Title: Proteome profiles of Pseudomonas putida KT2440 isolates grown on glucose with and without isoprenol (1 to 242 of 968)

Pseudomonas putida KT2440 is a soil bacterium used as an industrial host for producing isoprenol (3-methyl-3-buten-1-ol), a jet-fuel precursor. The wild type can use isoprenol as a carbon source, and its growth is impaired at higher concentrations. Strains here come from adaptive laboratory evolution under isoprenol stress, which also exposed them to trace formaldehyde. Each isolate was grown in M9 glucose minimal medium with or without added isoprenol, and strain HGL0834 was grown without isoprenol only.

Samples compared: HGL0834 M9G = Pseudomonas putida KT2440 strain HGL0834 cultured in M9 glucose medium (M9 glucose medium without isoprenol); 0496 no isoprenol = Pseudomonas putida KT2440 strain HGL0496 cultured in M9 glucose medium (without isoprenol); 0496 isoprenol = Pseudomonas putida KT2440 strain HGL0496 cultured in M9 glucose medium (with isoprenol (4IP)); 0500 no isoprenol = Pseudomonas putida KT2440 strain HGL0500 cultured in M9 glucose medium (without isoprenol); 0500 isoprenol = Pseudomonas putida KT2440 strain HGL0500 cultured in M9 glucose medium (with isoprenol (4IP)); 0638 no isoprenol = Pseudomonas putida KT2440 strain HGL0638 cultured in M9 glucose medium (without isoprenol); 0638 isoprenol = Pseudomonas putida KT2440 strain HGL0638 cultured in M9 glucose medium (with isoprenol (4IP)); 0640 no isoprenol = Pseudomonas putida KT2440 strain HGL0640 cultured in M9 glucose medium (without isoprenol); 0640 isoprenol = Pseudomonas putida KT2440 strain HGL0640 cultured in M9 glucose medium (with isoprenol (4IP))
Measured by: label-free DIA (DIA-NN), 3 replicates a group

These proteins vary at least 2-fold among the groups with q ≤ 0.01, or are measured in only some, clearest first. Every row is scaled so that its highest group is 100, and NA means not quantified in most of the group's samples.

gene_name,protein_name,HGL0834 M9G,0496 no isoprenol,0496 isoprenol,0500 no isoprenol,0500 isoprenol,0638 no isoprenol,0638 isoprenol,0640 no isoprenol,0640 isoprenol
pydX,dihydrouracil dehydrogenase (NAD(+)),100,29,<1,31,<1,7,<1,28,3
frmA,S-(hydroxymethyl)glutathione dehydrogenase,6,3,13,3,13,100,98,81,92
fadBA,3-hydroxyacyl-CoA dehydrogenase type-2,<1,<1,14,<1,16,<1,7,<1,100
ilvA-I,L-threonine dehydratase,1,68,79,69,100,56,76,37,50
PP_2213,Acyl-CoA synthetase,<1,<1,10,<1,12,<1,5,1,100
frmC,S-formylglutathione hydrolase,8,3,12,3,12,98,87,84,100
calA,Coniferyl alcohol dehydrogenase,<1,1,88,1,98,<1,100,<1,59
aceA,Isocitrate lyase,5,68,7,78,5,100,9,80,23
acd,3-sulfinopropanoyl-CoA desulfinase,<1,<1,15,<1,17,NA,4,<1,100
PP_4448,Helicase HerA central domain-containing protein,100,19,13,21,12,2,<1,23,18
spoT,"guanosine-3',5'-bis(diphosphate) 3'-diphosphatase",9,9,8,9,8,88,100,5,4
aldB-II,Aldehyde dehydrogenase,7,76,8,89,4,100,16,76,31
PP_0763,Medium-chain-fatty-acid CoA ligase,100,77,39,75,28,19,2,59,43
kguK,2-ketogluconokinase,100,32,23,33,16,51,6,21,<1
pedE,Quinoprotein alcohol dehydrogenase PedE,1,80,17,100,13,37,9,71,18
pqqC,Pyrroloquinoline-quinone synthase,6,65,12,72,7,100,24,73,41
ansB,Glutaminase-asparaginase,28,13,55,10,100,5,14,23,28
aldB-I,Aldehyde dehydrogenase,100,35,17,35,15,18,7,64,42
katA,Catalase,100,55,6,57,3,59,8,41,8
acsA1,Acetyl-coenzyme A synthetase 1,18,33,11,34,9,100,6,96,17
PP_5395,N(4)-bis(aminopropyl)spermidine synthase C-terminal domain-containing protein,100,11,5,11,5,3,<1,11,6
opdC,Histidine-specific outer membrane porin D,2,17,18,15,26,31,100,<1,19
pqqD1,PqqA binding protein 1,2,70,NA,82,1,100,32,83,40
proC,Pyrroline-5-carboxylate reductase,100,NA,<1,NA,NA,<1,NA,NA,NA
ccoO-I,"Cytochrome c oxidase subunit, cbb3-type",75,98,9,92,7,86,5,100,30
PP_2215,Acetyl-CoA acetyltransferase,3,3,18,4,20,<1,10,4,100
fbpA,"Iron(III) iron ABC transporter, periplasmic iron-binding protein",3,14,70,22,87,17,62,100,76
aspC,,100,5,2,4,2,3,NA,4,1
arcA,Arginine deiminase,92,51,13,49,10,35,6,100,34
PP_3382,Gluconate 2-dehydrogenase cytochrome c subunit,100,76,52,78,57,82,43,28,4
oprH,Outer membrane protein H1,7,11,79,10,75,9,100,12,83
PP_2673,Pentapeptide repeat family protein,2,79,13,100,5,40,5,56,16
PP_4707,OsmY-related protein,1,NA,5,NA,5,<1,1,2,100
arcC,Carbamate kinase,100,55,11,51,6,34,5,85,26
hyuC,N-carbamoyl-beta-alanine amidohydrolase/allantoine amidohydrolase 2,100,15,5,17,5,8,2,36,6
PP_0766,DUF1329 domain-containing protein,100,21,14,20,11,5,3,30,15
PP_2662,Porin domain-containing protein,NA,87,7,100,4,24,2,70,2
PP_2648,Universal stress protein family,100,31,5,27,4,17,3,32,16
pedH,Quinoprotein alcohol dehydrogenase PedH,<1,21,2,17,2,100,10,30,6
PP_5007,Polyhydroxyalkanoate granule-associated protein GA2,100,26,20,26,15,11,4,33,17
PP_1389,Oxaloacetate decarboxylase,31,82,100,85,86,33,60,8,26
PP_2277,Uncharacterized protein,25,89,29,100,18,83,4,98,57
rpoS,RNA polymerase sigma factor RpoS,100,34,12,28,13,36,4,44,32
PP_2678,Hydrolase,NA,81,3,98,1,100,4,36,7
yeaG,Protein kinase,100,45,23,45,21,15,7,49,17
pqqB,Coenzyme PQQ synthesis protein B,9,64,15,68,13,100,34,70,46
ccoP-I,Cbb3-type cytochrome c oxidase subunit,95,92,10,93,9,100,7,96,27
cc,Cytochrome c4,82,89,15,84,18,72,8,100,70
gtsB,"Mannose/glucose ABC transporter, permease protein",57,56,26,52,25,64,6,100,61
yhiI,Translation-related protein,100,25,4,22,1,7,NA,15,11
PP_4063,Long-chain-fatty-acid-CoA ligase,NA,2,27,2,28,4,21,4,100
pydA,dihydrouracil dehydrogenase (NAD(+)),100,37,<1,36,<1,8,NA,32,5
xenA,XenA,30,25,57,38,78,80,100,4,27
PP_0998,DUF5064 domain-containing protein,72,72,17,70,14,54,8,100,36
PP_2807,Phytanoyl-CoA dioxygenase,NA,NA,78,4,92,4,100,NA,27
icd,Isocitrate dehydrogenase [NADP],100,44,25,42,23,28,13,93,25
peaD,"Quinohemoprotein amine dehydrogenase, beta subunit",1,NA,5,NA,20,NA,6,1,100
tolC,Agglutination protein,100,21,29,22,26,11,15,14,25
PP_2217,enoyl-CoA hydratase,13,12,23,12,19,8,9,7,100
gtsA,"Mannose/glucose ABC transporter, glucose-binding periplasmic protein",54,46,34,46,29,49,14,100,56
oprD,Basic-amino-acid specific porin OprD,24,33,18,32,14,100,89,75,66
PP_0375,Prolyl oligopeptidase family protein,7,58,5,59,2,100,17,56,31
fumC-I,Fumarate hydratase class II,NA,1,1,1,1,NA,2,100,3
PP_2668,"ABC efflux transporter, ATP-binding protein",NA,82,15,93,5,100,15,88,31
davA,5-aminopentanamidase,26,47,74,46,70,3,3,58,100
PP_1478,Xenobiotic reductase,100,34,28,33,26,11,9,45,25
PP_3288,Universal stress protein family,100,83,38,72,32,25,2,77,3
PP_0765,Adhesin,100,9,9,10,8,NA,3,15,4
metK,S-adenosylmethionine synthase,100,15,22,16,23,16,28,24,49
paaH,,11,36,28,32,28,19,7,15,100
arcB,"Ornithine carbamoyltransferase, catabolic",100,55,17,51,15,35,4,91,35
katG,Catalase-peroxidase,100,28,20,27,18,8,7,41,10
PP_3106,Uncharacterized protein,100,12,19,8,16,6,11,17,40
ycgB,Type IV piliation protein,100,40,12,30,5,6,NA,47,NA
ttgC,Probable efflux pump outer membrane protein TtgC,16,22,100,3,3,3,13,4,7
PP_3691,DNA helicase-related protein,100,3,5,3,4,2,1,9,4
PP_3232,"Acetyltransferase, GNAT family",100,55,10,56,14,6,NA,52,5
PP_2187,Universal stress protein family,94,100,18,97,9,46,NA,39,23
ttgR,Probable HTH-type transcriptional regulator TtgR,6,7,84,6,84,3,100,8,94
PP_3904,Uncharacterized protein,100,52,23,49,22,21,9,40,29
PP_4870,Azurin,39,88,19,83,14,100,17,74,28
ccoP-II,Cbb3-type cytochrome c oxidase subunit,67,75,11,76,7,100,10,98,24
gtsD,Mannose/glucose ABC transporter-ATP binding subunit,54,47,25,50,23,65,16,100,57
PP_1791,Aldolase/synthase,100,16,11,17,12,11,9,17,14
actP-I,Cation/acetate symporter ActP,100,60,71,23,68,11,4,30,23
gcvP1,Glycine dehydrogenase (decarboxylating) 1,71,95,9,100,22,88,46,79,72
PP_2310,Methyl-accepting chemotaxis transducer,100,91,35,92,35,82,16,82,37
ygaU,Potassium binding protein Kbp,100,5,4,6,<1,NA,NA,8,3
pqqE,PqqA peptide cyclase,8,73,5,76,3,100,19,68,34
fusB,Elongation factor G 2,100,40,23,41,18,4,2,40,4
PP_2292,Uncharacterized protein,100,7,8,9,6,8,7,27,9
PP_1775,Metallo-beta-lactamase family protein,100,21,22,19,1,NA,NA,NA,NA
phoP,Two component system DNA-binding transcriptional dual regulator,22,15,65,18,86,18,80,22,100
cbcV,Choline / betaine / carnitine ABC transporter-ATP binding subunit,100,35,5,40,3,33,3,44,4
PP_3383,Gluconate 2-dehydrogenase flavoprotein subunit,67,69,100,69,94,61,81,16,25
bfr-I,Bacterioferritin,100,67,55,57,46,59,52,9,37
bktB,Beta-ketothiolase BktB,15,37,30,36,34,25,13,21,100
PP_3108,Rhs-related protein,100,NA,3,3,1,NA,NA,2,7
PP_0541,"Acetyltransferase, GNAT family",100,88,35,68,39,27,6,66,99
PP_5174,"Efflux membrane fusion protein, RND family",100,7,8,6,7,6,7,11,8
opdP,Glycine-glutamate dipeptide porin,100,52,6,50,5,74,3,52,NA
hemN,Coproporphyrinogen-III oxidase,92,89,14,93,11,100,10,97,39
ssuD,Alkanesulfonate monooxygenase,1,<1,<1,<1,NA,100,NA,33,NA
yihS,Aldose-ketose isomerase,100,20,9,25,9,9,4,24,19
pydP,"PydP transporter, NCS1 nucleoside transporter family",100,20,32,24,27,6,8,26,8
fumC,Fumarate hydratase class II,100,23,20,24,17,19,12,51,44
PP_1726,"ABC transporter, periplasmic binding protein",100,27,12,26,6,7,NA,41,6
PP_0202,CBS domain-containing protein,100,27,20,26,16,9,8,19,12
gtsC,"Mannose/glucose ABC transporter, permease protein",49,49,27,53,26,69,10,100,45
petC,"Ubiquinol--cytochrome c reductase, cytochrome c1",100,85,23,84,22,75,17,67,35
PP_3788,Non-ribosomal peptide synthetase,100,9,4,4,4,6,4,3,NA
hpf,Ribosome hibernation promoting factor,68,100,64,92,58,58,21,80,74
PP_5353,Tim44-like domain-containing protein,17,27,100,33,97,23,72,34,71
scpC,Propionyl-CoA:succinate CoA transferase,9,16,10,15,14,100,5,24,60
ggt,Glutathione hydrolase proenzyme,100,4,2,3,3,3,NA,9,3
glgP,"Alpha-1,4 glucan phosphorylase",100,50,28,40,21,18,13,48,38
PP_2105,DUF883 domain-containing protein,100,31,29,30,28,16,13,28,35
yegH,Transporter,6,8,64,7,80,21,100,16,61
pprA,,100,22,15,22,17,15,11,34,25
PP_3775,Sarcosine oxidase,100,NA,<1,NA,NA,22,NA,NA,NA
PP_0858,Methionine/glutamine aminotransferase,90,100,36,88,33,61,11,24,28
patD,Medium chain aldehyde dehydrogenase,100,39,30,36,31,18,13,65,20
PP_0181,TIGR02647 family protein,34,100,16,87,15,53,9,80,28
oprB-I,Carbohydrate-selective porin,56,51,36,52,29,45,13,100,64
ppc,Phosphoenolpyruvate carboxylase,100,80,49,78,50,29,11,31,59
PP_5070,ParA family protein,100,17,4,14,5,3,NA,19,7
PP_1291,PhoH family protein,100,78,32,61,27,44,8,51,42
PP_0893,ThiJ/PfpI family protein,100,39,32,42,23,18,11,33,25
mvaB,hydroxymethylglutaryl-CoA lyase,19,21,93,21,100,29,97,21,97
PP_5392,Beta-propeller fold lactonase family protein,84,100,51,96,32,68,3,74,55
PP_0914,cyclic-guanylate-specific phosphodiesterase,100,87,18,94,7,14,NA,83,5
agmR,Glycerol metabolism activator,NA,22,17,30,12,100,29,36,57
ttgA,Probable efflux pump periplasmic linker TtgA,25,24,94,15,82,20,100,17,73
PP_1121,OmpA family protein,100,27,28,27,26,17,18,49,16
livF-II,High-affinity branched-chain amino acid transport ATP-binding protein,69,56,33,60,24,41,6,100,12
kgtP,Alpha-ketoglutarate permease,41,54,83,67,100,15,21,9,16
acnA,,100,26,9,25,6,10,11,22,43
cadA-III,P-type Zn(2+) transporter,66,74,100,73,80,5,6,17,42
fadB,Fatty acid oxidation complex subunit alpha,16,25,73,27,75,59,100,31,60
PP_4054,DUF2934 domain-containing protein,100,24,7,17,7,8,NA,15,9
bfr,,100,43,44,43,43,46,42,12,41
PP_5391,Uncharacterized protein,54,100,26,87,20,52,8,66,21
PP_4154,Class 3 aminotransferase,8,29,6,32,19,60,23,100,41
copA,,8,14,36,21,25,43,100,26,56
aapJ,,100,44,37,48,30,47,18,47,8
PP_3622,"Isoquinoline 1-oxidoreductase, beta subunit",34,14,83,18,100,18,27,11,27
gltJ,Glutamate / aspartate ABC transporter-permease subunit,22,11,76,12,100,11,40,12,28
PP_3761,histidine kinase,100,15,11,14,11,11,3,6,25
ccoO-II,"Cytochrome c oxidase subunit, cbb3-type",41,53,12,55,6,100,13,64,27
puuB,Gamma-glutamylputrescine oxidase,13,14,37,13,31,54,100,32,41
PP_1184,Dienelactone hydrolase family protein,100,40,26,36,24,8,9,29,16
catA,,100,NA,5,<1,5,2,NA,NA,1
dps,DNA-binding stress protein,100,85,33,80,29,52,21,83,45
peaE,Phenylacetaldehyde dehydrogenase,NA,NA,17,NA,56,NA,29,NA,100
PP_5365,Fatty acid methyltransferase,100,30,5,33,2,NA,NA,40,3
phaA,Poly(3-hydroxyalkanoate) polymerase 1,100,31,14,33,6,11,6,28,14
petA,Ubiquinol-cytochrome c reductase iron-sulfur subunit,100,98,36,100,25,88,22,77,49
PP_1060,"Glutamate synthase, large subunit",100,54,42,56,34,25,3,20,47
metF,Methylenetetrahydrofolate reductase,100,25,19,25,19,19,21,45,24
PP_5378,Metal-binding protein,15,20,34,21,28,40,100,34,67
PP_0235,Peroxidase,69,54,35,56,36,100,12,71,14
PP_3612,TonB-dependent receptor,4,5,4,5,5,3,NA,100,NA
PP_3781,Oxygen-independent Coproporphyrinogen III oxidase family protein,100,NA,2,<1,NA,NA,NA,NA,NA
eco,Ecotin,100,33,38,32,44,5,7,11,53
folD2,Bifunctional protein FolD 2,24,25,34,25,34,54,100,34,41
dapF,Diaminopimelate epimerase,100,28,16,25,18,30,19,27,17
argC2,N-acetyl-gamma-glutamyl-phosphate reductase 2,NA,21,3,46,7,100,56,16,12
PP_3145,DUF3313 domain-containing protein,100,18,4,12,3,4,NA,38,5
PP_2663,GfdT protein,NA,90,6,100,4,70,NA,56,22
dsbE,,6,40,8,67,2,100,7,30,16
fdhE,Protein FdhE homolog,100,33,NA,30,5,6,NA,23,17
PP_3706,ATP-grasp fold RimK-type domain-containing protein,100,19,4,23,5,7,1,22,6
petB,Cytochrome b,78,85,28,100,23,73,15,67,39
cbcX,Choline / betaine / carnitine ABC transporter-substrate binding protein,100,37,17,27,25,16,8,39,9
PP_3089,"Type VI secretion system effector, Hcp1 family",100,NA,6,NA,1,NA,NA,25,30
PP_2036,4-hydroxy-tetrahydrodipicolinate synthase,100,21,9,21,10,4,3,5,9
PP_3234,"Heat shock protein, HSP20 family",78,100,17,99,15,45,NA,68,10
ibpA,Small heat shock protein IbpA,52,31,99,38,100,21,44,17,16
PP_3742,Glutathione S-transferase family protein,100,23,16,18,11,11,4,9,22
dadX,"Alanine racemase, catabolic",22,54,35,57,5,30,13,100,36
PP_0241,Transporter,NA,NA,7,NA,6,100,6,18,NA
ilvC,Ketol-acid reductoisomerase (NADP(+)),38,33,41,34,47,55,81,52,100
phoQ,histidine kinase,12,10,92,24,100,9,99,18,86
PP_1816,"Alcohol dehydrogenase, zinc-containing",100,55,45,44,40,8,12,40,33
selA,L-seryl-tRNA(Sec) selenium transferase,100,23,7,25,NA,8,NA,44,13
dld2,D-lactate dehydrogenase (cytochrome),16,44,13,41,14,21,4,100,27
gdhA,Glutamate dehydrogenase,59,58,85,57,100,23,33,51,91
PP_4856,ferroxidase,NA,2,6,13,8,9,5,NA,100
PP_4834,SPFH domain/Band 7 family protein,100,7,3,5,7,8,NA,8,7
ilvB,,28,28,31,27,36,44,69,32,100
ilvN,,34,32,32,30,37,47,61,39,100
fadA,3-ketoacyl-CoA thiolase,18,24,70,23,74,58,100,32,65
PP_0971,SnoaL-like domain-containing protein,55,86,76,100,87,26,4,45,50
mscMB,Mechanosensing system component YbdG,10,15,70,22,80,51,100,14,96
mqo2,Probable malate:quinone oxidoreductase 2,100,67,88,65,84,34,87,26,86
PP_0738,Short-chain dehydrogenase,8,96,61,90,59,100,63,69,86
PP_0913,Imelysin-like domain-containing protein,28,34,56,36,74,19,32,100,38
glgX,Glycogen debranching enzyme,100,10,5,10,7,4,5,20,12
PP_3699,Uncharacterized protein,100,57,38,68,20,42,32,23,6
PP_3431,ThiJ/PfpI family protein,100,23,7,20,6,5,NA,37,12
fadE,Acyl-coenzyme A dehydrogenase,100,11,7,7,4,NA,NA,18,6
PP_2379,Cytochrome oxidase biogenesis protein,55,84,50,85,43,67,17,100,11
gltA,Citrate synthase,33,57,54,54,49,82,70,100,94
gltB,Glutamate synthase [NADPH] large chain,40,35,40,35,44,79,100,31,52
ldhA,D-lactate dehydrogenase,100,92,20,99,15,14,7,80,16
mmsA-II,methylmalonate-semialdehyde dehydrogenase (CoA acylating),16,13,37,16,33,22,35,22,100
pepN,Aminopeptidase N,98,84,68,75,60,44,26,100,80
PP_1794,DUF4214 domain-containing protein,79,22,86,22,91,33,100,24,41
PP_2875,Uncharacterized protein,46,NA,5,NA,34,1,NA,NA,100
ihfA,Integration host factor subunit alpha,100,91,54,88,46,72,16,65,59
ndh,NADH dehydrogenase,12,60,93,51,82,51,75,100,39
PP_1786,Glycosyl transferase,100,12,12,17,12,21,21,18,20
PP_0412,"Polyamine ABC transporter, periplasmic polyamine-binding protein",100,89,79,85,64,58,9,77,17
exbB,Biopolymer transport protein ExbB,3,14,19,11,35,12,22,100,20
bioB,Biotin synthase,87,24,46,20,70,36,100,29,61
PP_3720,NAD(P)H quinone oxidoreductase,100,64,14,55,11,28,6,96,35
PP_0103,Cytochrome c oxidase subunit 2,100,NA,3,NA,3,NA,NA,NA,NA
ptxS,HTH-type transcriptional regulator PtxS,100,51,57,51,50,58,22,24,19
PP_2006,Protein OrfX2/OrfX3/P47 domain-containing protein,100,NA,NA,NA,6,7,NA,NA,NA
curA,NADPH-dependent curcumin/dihydrocurcumin reductase,21,39,100,39,94,44,92,34,55
maeB,NADP-dependent malic enzyme,69,90,54,85,51,100,59,55,34
PP_4293,Nucleoside-specific outer membrane channel protein Tsx,NA,12,NA,5,23,73,100,50,21
PP_2677,Quinoprotein dehydrogenase-associated SoxYZ-like carrier,NA,76,12,100,4,87,15,74,20
PP_1487,Tellurite resistance TerB family protein,7,51,91,55,93,31,38,79,100
fliC,Flagellin,100,80,30,80,37,95,41,93,44
nrdB,Ribonucleoside-diphosphate reductase subunit beta,42,48,30,45,34,59,53,100,40
PP_2220,"C4-type zinc finger protein, DksA/TraR family",9,NA,13,11,14,30,100,15,11
cyoB,Cytochrome bo(3) ubiquinol oxidase subunit 1,28,51,39,52,39,80,100,90,62
sthA,Soluble pyridine nucleotide transhydrogenase,31,68,66,69,67,100,76,84,89
kguE,Epimerase,100,39,45,44,41,63,21,29,14
algQ,Transcriptional regulatory protein AlgQ,100,89,66,90,55,78,15,63,61
gltK,Glutamate/aspartate import permease protein GltK,25,19,76,19,100,19,45,20,29
PP_1157,Acetolactate synthase,26,32,54,34,47,58,100,31,65
mmsB,3-hydroxyisobutyrate dehydrogenase,37,23,36,22,38,21,40,31,100
stcD,N-methylproline demethylase,53,100,46,94,18,58,11,57,38
ypfJ,Zinc metalloprotease,100,32,22,30,20,12,NA,25,14
PP_2505,GAF domain/GGDEF domain protein,100,NA,3,NA,NA,NA,NA,NA,NA
nfnB,"6,7-dihydropteridine reductase",15,23,44,28,57,41,60,60,100
treY,Maltooligosyl trehalose synthase,100,5,2,8,NA,NA,NA,NA,NA
PP_3954,C4-dicarboxylate ABC transporter,100,NA,3,5,4,NA,NA,4,1
ycaC-I,Hydrolase,100,14,17,17,2,14,19,52,2
PP_5377,Metal-binding protein,13,31,38,32,25,54,100,39,57

Formaldehyde detoxification enzymes, the S-(hydroxymethyl)glutathione dehydrogenase FrmA and the S-formylglutathione hydrolase FrmC, are highest in strains HGL0638 and HGL0640 whether or not isoprenol is added. The stringent-response enzyme SpoT is raised only in HGL0638. Coniferyl alcohol dehydrogenase rises with isoprenol in every strain, and the PP_2213/PP_2215/FadBA acyl-CoA cluster rises with isoprenol, most strongly in HGL0640, consistent with alcohol oxidation and degradation; the isolates are separately evolved, so differences between strains reflect their distinct mutations as well as the treatment.